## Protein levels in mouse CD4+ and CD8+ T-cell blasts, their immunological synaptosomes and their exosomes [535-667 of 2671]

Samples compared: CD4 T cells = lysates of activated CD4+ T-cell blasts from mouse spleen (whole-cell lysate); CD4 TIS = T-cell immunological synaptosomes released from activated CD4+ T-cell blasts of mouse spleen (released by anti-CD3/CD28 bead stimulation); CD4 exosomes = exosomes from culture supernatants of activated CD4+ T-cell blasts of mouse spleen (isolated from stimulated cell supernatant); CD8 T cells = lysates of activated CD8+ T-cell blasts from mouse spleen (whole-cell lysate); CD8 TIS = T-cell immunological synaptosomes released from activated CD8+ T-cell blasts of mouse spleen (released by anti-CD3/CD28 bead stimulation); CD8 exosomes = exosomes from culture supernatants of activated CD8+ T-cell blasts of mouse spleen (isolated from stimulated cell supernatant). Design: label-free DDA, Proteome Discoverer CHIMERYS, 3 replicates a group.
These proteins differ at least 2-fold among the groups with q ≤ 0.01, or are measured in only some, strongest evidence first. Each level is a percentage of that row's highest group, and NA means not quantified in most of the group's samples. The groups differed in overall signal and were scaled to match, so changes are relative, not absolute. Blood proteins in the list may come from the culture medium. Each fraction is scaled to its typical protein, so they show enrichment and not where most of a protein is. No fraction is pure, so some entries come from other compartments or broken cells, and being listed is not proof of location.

Adcy7 | CD4 T cells = NA, CD4 TIS = 100, CD4 exosomes = 37, CD8 T cells = 2, CD8 TIS = 93, CD8 exosomes = 37
Eif3a | CD4 T cells = 15, CD4 TIS = 34, CD4 exosomes = 100, CD8 T cells = 19, CD8 TIS = 3, CD8 exosomes = 33
Slco3a1 | CD4 T cells = 3, CD4 TIS = 18, CD4 exosomes = 100, CD8 T cells = 2, CD8 TIS = 62, CD8 exosomes = 6
Itgb5 | CD4 T cells = 4, CD4 TIS = 66, CD4 exosomes = 35, CD8 T cells = 3, CD8 TIS = 100, CD8 exosomes = 2
Depdc1b | CD4 T cells = NA, CD4 TIS = 36, CD4 exosomes = 54, CD8 T cells = 2, CD8 TIS = 100, CD8 exosomes = 5
Ifrd2 | CD4 T cells = 89, CD4 TIS = 5, CD4 exosomes = NA, CD8 T cells = 100, CD8 TIS = 2, CD8 exosomes = 77
Lnpep | CD4 T cells = 10, CD4 TIS = 55, CD4 exosomes = 83, CD8 T cells = 14, CD8 TIS = 90, CD8 exosomes = 100
Cdk5rap3 | CD4 T cells = 5, CD4 TIS = 32, CD4 exosomes = 24, CD8 T cells = 6, CD8 TIS = 5, CD8 exosomes = 100
Rasa2 | CD4 T cells = 5, CD4 TIS = 52, CD4 exosomes = 56, CD8 T cells = 3, CD8 TIS = 100, CD8 exosomes = 10
Oat | CD4 T cells = 100, CD4 TIS = 7, CD4 exosomes = 1, CD8 T cells = 74, CD8 TIS = 2, CD8 exosomes = 16
Sec24a | CD4 T cells = 1, CD4 TIS = 25, CD4 exosomes = 100, CD8 T cells = 6, CD8 TIS = 89, CD8 exosomes = 11
Flna | CD4 T cells = 4, CD4 TIS = 32, CD4 exosomes = 100, CD8 T cells = 3, CD8 TIS = 91, CD8 exosomes = 7
Mvp | CD4 T cells = 11, CD4 TIS = 22, CD4 exosomes = 67, CD8 T cells = 13, CD8 TIS = 13, CD8 exosomes = 100
Nans | CD4 T cells = 47, CD4 TIS = 29, CD4 exosomes = 2, CD8 T cells = 43, CD8 TIS = 100, CD8 exosomes = 27
Stk26 | CD4 T cells = 12, CD4 TIS = 100, CD4 exosomes = 40, CD8 T cells = 12, CD8 TIS = 55, CD8 exosomes = 29
Csnk1g1 | CD4 T cells = 2, CD4 TIS = 100, CD4 exosomes = 11, CD8 T cells = 2, CD8 TIS = 25, CD8 exosomes = 48
Scarb1 | CD4 T cells = 4, CD4 TIS = 43, CD4 exosomes = 76, CD8 T cells = 3, CD8 TIS = 100, CD8 exosomes = 22
Tnik | CD4 T cells = 8, CD4 TIS = 70, CD4 exosomes = 96, CD8 T cells = 7, CD8 TIS = 50, CD8 exosomes = 100
Selenot | CD4 T cells = 4, CD4 TIS = 53, CD4 exosomes = 100, CD8 T cells = 4, CD8 TIS = 82, CD8 exosomes = 29
Myo1e | CD4 T cells = NA, CD4 TIS = 100, CD4 exosomes = 31, CD8 T cells = 3, CD8 TIS = 56, CD8 exosomes = 23
Srsf3 | CD4 T cells = 22, CD4 TIS = 4, CD4 exosomes = 100, CD8 T cells = 19, CD8 TIS = 20, CD8 exosomes = 7
Niban2 | CD4 T cells = 2, CD4 TIS = 67, CD4 exosomes = 52, CD8 T cells = 3, CD8 TIS = 100, CD8 exosomes = 8
Lasp1 | CD4 T cells = 9, CD4 TIS = 100, CD4 exosomes = 38, CD8 T cells = 8, CD8 TIS = 89, CD8 exosomes = 9
Snx9 | CD4 T cells = 4, CD4 TIS = 48, CD4 exosomes = 100, CD8 T cells = 6, CD8 TIS = 62, CD8 exosomes = 22
Hk1 | CD4 T cells = 100, CD4 TIS = 14, CD4 exosomes = 27, CD8 T cells = 62, CD8 TIS = 17, CD8 exosomes = 3
Cd274 | CD4 T cells = 5, CD4 TIS = 15, CD4 exosomes = 100, CD8 T cells = 5, CD8 TIS = 18, CD8 exosomes = 53
Rhoh | CD4 T cells = 4, CD4 TIS = 54, CD4 exosomes = 100, CD8 T cells = 4, CD8 TIS = 80, CD8 exosomes = 36
Dst | CD4 T cells = 5, CD4 TIS = 12, CD4 exosomes = 87, CD8 T cells = 4, CD8 TIS = 100, CD8 exosomes = NA
Hist1h2af | CD4 T cells = 75, CD4 TIS = 10, CD4 exosomes = 100, CD8 T cells = 61, CD8 TIS = 13, CD8 exosomes = 41
Zwilch | CD4 T cells = 62, CD4 TIS = 100, CD4 exosomes = 2, CD8 T cells = 82, CD8 TIS = 24, CD8 exosomes = 58
Rcl1 | CD4 T cells = 83, CD4 TIS = NA, CD4 exosomes = 4, CD8 T cells = 100, CD8 TIS = 5, CD8 exosomes = NA
Trappc3 | CD4 T cells = 11, CD4 TIS = 19, CD4 exosomes = 100, CD8 T cells = 3, CD8 TIS = 64, CD8 exosomes = 27
Il16 | CD4 T cells = 11, CD4 TIS = 100, CD4 exosomes = 25, CD8 T cells = 11, CD8 TIS = 63, CD8 exosomes = 8
Gss | CD4 T cells = 9, CD4 TIS = 53, CD4 exosomes = 97, CD8 T cells = 10, CD8 TIS = 100, CD8 exosomes = 33
Nub1 | CD4 T cells = 18, CD4 TIS = 100, CD4 exosomes = 3, CD8 T cells = 18, CD8 TIS = 4, CD8 exosomes = 31
Pacsin2 | CD4 T cells = 7, CD4 TIS = 96, CD4 exosomes = 100, CD8 T cells = 7, CD8 TIS = 75, CD8 exosomes = 91
Ikzf1 | CD4 T cells = 100, CD4 TIS = 12, CD4 exosomes = 3, CD8 T cells = 54, CD8 TIS = 7, CD8 exosomes = 5
Atad3a | CD4 T cells = 100, CD4 TIS = 17, CD4 exosomes = 10, CD8 T cells = 75, CD8 TIS = 13, CD8 exosomes = 1
Nle1 | CD4 T cells = 73, CD4 TIS = 6, CD4 exosomes = 5, CD8 T cells = 100, CD8 TIS = 4, CD8 exosomes = 47
Atp5f1c | CD4 T cells = 100, CD4 TIS = 42, CD4 exosomes = 9, CD8 T cells = 94, CD8 TIS = 13, CD8 exosomes = 3
Flot1 | CD4 T cells = 9, CD4 TIS = 21, CD4 exosomes = 100, CD8 T cells = 5, CD8 TIS = 25, CD8 exosomes = 40
Calhm6 | CD4 T cells = 2, CD4 TIS = 44, CD4 exosomes = 24, CD8 T cells = 10, CD8 TIS = 100, CD8 exosomes = 50
Rps19 | CD4 T cells = 96, CD4 TIS = 9, CD4 exosomes = 15, CD8 T cells = 100, CD8 TIS = 13, CD8 exosomes = 44
Card11 | CD4 T cells = 5, CD4 TIS = 50, CD4 exosomes = 100, CD8 T cells = 4, CD8 TIS = 28, CD8 exosomes = 30
F2rl1 | CD4 T cells = 3, CD4 TIS = 31, CD4 exosomes = 98, CD8 T cells = 3, CD8 TIS = 100, CD8 exosomes = 7
Orc3 | CD4 T cells = 100, CD4 TIS = 42, CD4 exosomes = NA, CD8 T cells = 89, CD8 TIS = 2, CD8 exosomes = 62
Actb | CD4 T cells = 6, CD4 TIS = 49, CD4 exosomes = 63, CD8 T cells = 7, CD8 TIS = 100, CD8 exosomes = 17
Tyk2 | CD4 T cells = 9, CD4 TIS = 100, CD4 exosomes = 32, CD8 T cells = 8, CD8 TIS = 79, CD8 exosomes = 17
Ube4b | CD4 T cells = 40, CD4 TIS = 26, CD4 exosomes = 8, CD8 T cells = 48, CD8 TIS = 1, CD8 exosomes = 100
Nap1l1 | CD4 T cells = 94, CD4 TIS = 19, CD4 exosomes = 1, CD8 T cells = 100, CD8 TIS = 4, CD8 exosomes = 77
Cblb | CD4 T cells = 4, CD4 TIS = 47, CD4 exosomes = 100, CD8 T cells = 5, CD8 TIS = 20, CD8 exosomes = 44
Iqgap1 | CD4 T cells = 14, CD4 TIS = 100, CD4 exosomes = 37, CD8 T cells = 12, CD8 TIS = 75, CD8 exosomes = 65
Ddhd2 | CD4 T cells = 2, CD4 TIS = 100, CD4 exosomes = 14, CD8 T cells = NA, CD8 TIS = 23, CD8 exosomes = 22
Fam78a | CD4 T cells = 2, CD4 TIS = 100, CD4 exosomes = 17, CD8 T cells = NA, CD8 TIS = 90, CD8 exosomes = 34
Atp13a3 | CD4 T cells = 2, CD4 TIS = 100, CD4 exosomes = 41, CD8 T cells = 4, CD8 TIS = 45, CD8 exosomes = 48
Abcc1 | CD4 T cells = 6, CD4 TIS = 32, CD4 exosomes = 100, CD8 T cells = 6, CD8 TIS = 86, CD8 exosomes = 89
Tubal3 | CD4 T cells = 100, CD4 TIS = 11, CD4 exosomes = NA, CD8 T cells = 87, CD8 TIS = 1, CD8 exosomes = 48
Actr3 | CD4 T cells = 10, CD4 TIS = 100, CD4 exosomes = 49, CD8 T cells = 10, CD8 TIS = 87, CD8 exosomes = 34
Arxes2 | CD4 T cells = 4, CD4 TIS = 27, CD4 exosomes = 3, CD8 T cells = 3, CD8 TIS = <1, CD8 exosomes = 100
Usp24 | CD4 T cells = 4, CD4 TIS = 15, CD4 exosomes = 2, CD8 T cells = 4, CD8 TIS = 3, CD8 exosomes = 100
Ddx47 | CD4 T cells = 100, CD4 TIS = 8, CD4 exosomes = NA, CD8 T cells = 100, CD8 TIS = 2, CD8 exosomes = 44
Naa10 | CD4 T cells = 3, CD4 TIS = 22, CD4 exosomes = 97, CD8 T cells = 5, CD8 TIS = 100, CD8 exosomes = 8
Thbs1 | CD4 T cells = 3, CD4 TIS = 5, CD4 exosomes = 100, CD8 T cells = 3, CD8 TIS = 4, CD8 exosomes = 42
Vdac3 | CD4 T cells = 100, CD4 TIS = 22, CD4 exosomes = 3, CD8 T cells = 85, CD8 TIS = 20, CD8 exosomes = 17
Prf1 | CD4 T cells = 2, CD4 TIS = NA, CD4 exosomes = 21, CD8 T cells = 3, CD8 TIS = 6, CD8 exosomes = 100
Osbpl3 | CD4 T cells = 100, CD4 TIS = 38, CD4 exosomes = 2, CD8 T cells = 60, CD8 TIS = 30, CD8 exosomes = 45
Capzb | CD4 T cells = 13, CD4 TIS = 97, CD4 exosomes = 55, CD8 T cells = 13, CD8 TIS = 100, CD8 exosomes = 37
Idh2 | CD4 T cells = 100, CD4 TIS = 15, CD4 exosomes = 5, CD8 T cells = 51, CD8 TIS = 4, CD8 exosomes = 63
Cbx3 | CD4 T cells = 100, CD4 TIS = 7, CD4 exosomes = 4, CD8 T cells = 86, CD8 TIS = 3, CD8 exosomes = 8
C4b | CD4 T cells = NA, CD4 TIS = 8, CD4 exosomes = 1, CD8 T cells = NA, CD8 TIS = NA, CD8 exosomes = 100
Srsf1 | CD4 T cells = 42, CD4 TIS = 8, CD4 exosomes = 100, CD8 T cells = 38, CD8 TIS = 15, CD8 exosomes = 26
Nat10 | CD4 T cells = 4, CD4 TIS = 10, CD4 exosomes = 100, CD8 T cells = 4, CD8 TIS = 18, CD8 exosomes = 12
Trip13 | CD4 T cells = 80, CD4 TIS = 12, CD4 exosomes = 2, CD8 T cells = 100, CD8 TIS = 13, CD8 exosomes = 16
Armh3 | CD4 T cells = 1, CD4 TIS = NA, CD4 exosomes = 100, CD8 T cells = 2, CD8 TIS = 25, CD8 exosomes = 11
Glud1 | CD4 T cells = 14, CD4 TIS = 9, CD4 exosomes = 100, CD8 T cells = 11, CD8 TIS = 22, CD8 exosomes = 1
Zc3h15 | CD4 T cells = 56, CD4 TIS = 5, CD4 exosomes = 3, CD8 T cells = 100, CD8 TIS = 1, CD8 exosomes = 9
Inpp5d | CD4 T cells = 11, CD4 TIS = 81, CD4 exosomes = 40, CD8 T cells = 13, CD8 TIS = 100, CD8 exosomes = 15
Nop56 | CD4 T cells = 100, CD4 TIS = 5, CD4 exosomes = 32, CD8 T cells = 94, CD8 TIS = 23, CD8 exosomes = 45
Ndufv2 | CD4 T cells = 100, CD4 TIS = NA, CD4 exosomes = NA, CD8 T cells = 53, CD8 TIS = 5, CD8 exosomes = 47
Taf6 | CD4 T cells = 22, CD4 TIS = NA, CD4 exosomes = 2, CD8 T cells = 11, CD8 TIS = NA, CD8 exosomes = 100
Luc7l2 | CD4 T cells = 35, CD4 TIS = 5, CD4 exosomes = 42, CD8 T cells = 35, CD8 TIS = 100, CD8 exosomes = 4
Ap4e1 | CD4 T cells = 100, CD4 TIS = 71, CD4 exosomes = 5, CD8 T cells = 92, CD8 TIS = 8, CD8 exosomes = 39
IntS13 | CD4 T cells = 15, CD4 TIS = 58, CD4 exosomes = 1, CD8 T cells = 24, CD8 TIS = 13, CD8 exosomes = 100
Cluh | CD4 T cells = 82, CD4 TIS = 12, CD4 exosomes = 2, CD8 T cells = 100, CD8 TIS = 8, CD8 exosomes = 63
Pygl | CD4 T cells = 100, CD4 TIS = 11, CD4 exosomes = 25, CD8 T cells = 83, CD8 TIS = 3, CD8 exosomes = 44
Pdlim2 | CD4 T cells = 4, CD4 TIS = 100, CD4 exosomes = 1, CD8 T cells = 3, CD8 TIS = 3, CD8 exosomes = 2
Acbd3 | CD4 T cells = 2, CD4 TIS = 8, CD4 exosomes = 100, CD8 T cells = 2, CD8 TIS = 16, CD8 exosomes = 40
Tnf | CD4 T cells = 4, CD4 TIS = 61, CD4 exosomes = 49, CD8 T cells = 13, CD8 TIS = 100, CD8 exosomes = 90
Rnf114 | CD4 T cells = 46, CD4 TIS = 91, CD4 exosomes = 100, CD8 T cells = 28, CD8 TIS = 95, CD8 exosomes = 1
Rps6ka3 | CD4 T cells = 6, CD4 TIS = 14, CD4 exosomes = 100, CD8 T cells = 6, CD8 TIS = 27, CD8 exosomes = 9
Pnn | CD4 T cells = 100, CD4 TIS = 4, CD4 exosomes = 7, CD8 T cells = 76, CD8 TIS = 4, CD8 exosomes = NA
Kpna3 | CD4 T cells = 10, CD4 TIS = 18, CD4 exosomes = 14, CD8 T cells = 9, CD8 TIS = 10, CD8 exosomes = 100
Golm1 | CD4 T cells = 3, CD4 TIS = 20, CD4 exosomes = 100, CD8 T cells = 3, CD8 TIS = 70, CD8 exosomes = 7
Fermt3 | CD4 T cells = 15, CD4 TIS = 100, CD4 exosomes = 29, CD8 T cells = 14, CD8 TIS = 71, CD8 exosomes = 42
Plcl2 | CD4 T cells = 9, CD4 TIS = 100, CD4 exosomes = 25, CD8 T cells = 8, CD8 TIS = 47, CD8 exosomes = 26
Fkbp2 | CD4 T cells = 86, CD4 TIS = 25, CD4 exosomes = 3, CD8 T cells = 100, CD8 TIS = NA, CD8 exosomes = 25
Gm2a | CD4 T cells = 29, CD4 TIS = 3, CD4 exosomes = 100, CD8 T cells = 10, CD8 TIS = 52, CD8 exosomes = NA
Hspd1 | CD4 T cells = 100, CD4 TIS = 13, CD4 exosomes = 34, CD8 T cells = 98, CD8 TIS = 29, CD8 exosomes = 7
Sipa1 | CD4 T cells = 10, CD4 TIS = 91, CD4 exosomes = 29, CD8 T cells = 12, CD8 TIS = 100, CD8 exosomes = 5
Safb | CD4 T cells = 100, CD4 TIS = 19, CD4 exosomes = 5, CD8 T cells = 85, CD8 TIS = 2, CD8 exosomes = 21
Rassf5 | CD4 T cells = 100, CD4 TIS = 62, CD4 exosomes = NA, CD8 T cells = 83, CD8 TIS = <1, CD8 exosomes = NA
Cd38 | CD4 T cells = 4, CD4 TIS = 10, CD4 exosomes = 54, CD8 T cells = 3, CD8 TIS = 62, CD8 exosomes = 100
Slc6a9 | CD4 T cells = NA, CD4 TIS = NA, CD4 exosomes = 92, CD8 T cells = 3, CD8 TIS = 100, CD8 exosomes = 59
Samm50 | CD4 T cells = 37, CD4 TIS = 5, CD4 exosomes = 100, CD8 T cells = 30, CD8 TIS = 6, CD8 exosomes = 9
Prpf4 | CD4 T cells = 5, CD4 TIS = 36, CD4 exosomes = 86, CD8 T cells = 4, CD8 TIS = 100, CD8 exosomes = 6
Zyx | CD4 T cells = 9, CD4 TIS = 26, CD4 exosomes = 15, CD8 T cells = 16, CD8 TIS = 100, CD8 exosomes = 3
Smg8 | CD4 T cells = 100, CD4 TIS = 14, CD4 exosomes = 7, CD8 T cells = 77, CD8 TIS = 10, CD8 exosomes = 20
Hmgb2 | CD4 T cells = 100, CD4 TIS = 9, CD4 exosomes = 9, CD8 T cells = 79, CD8 TIS = 3, CD8 exosomes = 11
Anp32b | CD4 T cells = 100, CD4 TIS = 10, CD4 exosomes = 21, CD8 T cells = 85, CD8 TIS = 16, CD8 exosomes = 21
Chmp5 | CD4 T cells = 4, CD4 TIS = 100, CD4 exosomes = NA, CD8 T cells = 7, CD8 TIS = NA, CD8 exosomes = 23
Golga3 | CD4 T cells = 86, CD4 TIS = NA, CD4 exosomes = 3, CD8 T cells = 100, CD8 TIS = NA, CD8 exosomes = 71
Mug2 | CD4 T cells = 3, CD4 TIS = 100, CD4 exosomes = 16, CD8 T cells = 3, CD8 TIS = 17, CD8 exosomes = 36
Rock2 | CD4 T cells = 5, CD4 TIS = 13, CD4 exosomes = 95, CD8 T cells = 6, CD8 TIS = 32, CD8 exosomes = 100
Abcb11 | CD4 T cells = NA, CD4 TIS = NA, CD4 exosomes = NA, CD8 T cells = NA, CD8 TIS = <1, CD8 exosomes = 100
Sf3b1 | CD4 T cells = 100, CD4 TIS = 7, CD4 exosomes = 46, CD8 T cells = 87, CD8 TIS = 21, CD8 exosomes = 73
Rnf2 | CD4 T cells = 100, CD4 TIS = 16, CD4 exosomes = NA, CD8 T cells = 93, CD8 TIS = 2, CD8 exosomes = 66
Khsrp | CD4 T cells = 100, CD4 TIS = 6, CD4 exosomes = 72, CD8 T cells = 84, CD8 TIS = 47, CD8 exosomes = 20
Acin1 | CD4 T cells = 100, CD4 TIS = 8, CD4 exosomes = 43, CD8 T cells = 93, CD8 TIS = 35, CD8 exosomes = 15
Mark2 | CD4 T cells = 4, CD4 TIS = 100, CD4 exosomes = 44, CD8 T cells = 3, CD8 TIS = 69, CD8 exosomes = 14
Nif3l1 | CD4 T cells = 29, CD4 TIS = 100, CD4 exosomes = 2, CD8 T cells = 7, CD8 TIS = 70, CD8 exosomes = 20
S100a10 | CD4 T cells = 3, CD4 TIS = 8, CD4 exosomes = 100, CD8 T cells = 2, CD8 TIS = 26, CD8 exosomes = 17
Dcun1d3 | CD4 T cells = NA, CD4 TIS = 49, CD4 exosomes = 13, CD8 T cells = 3, CD8 TIS = 100, CD8 exosomes = 32
Tmem219 | CD4 T cells = 92, CD4 TIS = 2, CD4 exosomes = NA, CD8 T cells = 100, CD8 TIS = NA, CD8 exosomes = NA
Ralb | CD4 T cells = 4, CD4 TIS = 98, CD4 exosomes = 3, CD8 T cells = 2, CD8 TIS = NA, CD8 exosomes = 100
Prrc2a | CD4 T cells = 8, CD4 TIS = 100, CD4 exosomes = <1, CD8 T cells = 7, CD8 TIS = 19, CD8 exosomes = 69
Kat7 | CD4 T cells = 100, CD4 TIS = NA, CD4 exosomes = 4, CD8 T cells = 51, CD8 TIS = NA, CD8 exosomes = 60
Msh2 | CD4 T cells = 100, CD4 TIS = 3, CD4 exosomes = 7, CD8 T cells = 73, CD8 TIS = 12, CD8 exosomes = 3
Ddx5 | CD4 T cells = 100, CD4 TIS = 14, CD4 exosomes = 12, CD8 T cells = 86, CD8 TIS = 20, CD8 exosomes = 21
Krit1 | CD4 T cells = 22, CD4 TIS = 100, CD4 exosomes = 8, CD8 T cells = 16, CD8 TIS = 58, CD8 exosomes = 3
Itga3 | CD4 T cells = 3, CD4 TIS = 100, CD4 exosomes = 8, CD8 T cells = 2, CD8 TIS = 8, CD8 exosomes = 37
Plscr3 | CD4 T cells = 4, CD4 TIS = 37, CD4 exosomes = 38, CD8 T cells = 4, CD8 TIS = 23, CD8 exosomes = 100
Atp9b | CD4 T cells = 29, CD4 TIS = NA, CD4 exosomes = 3, CD8 T cells = 49, CD8 TIS = NA, CD8 exosomes = 100
Myo5b | CD4 T cells = 4, CD4 TIS = 33, CD4 exosomes = 100, CD8 T cells = 3, CD8 TIS = 40, CD8 exosomes = NA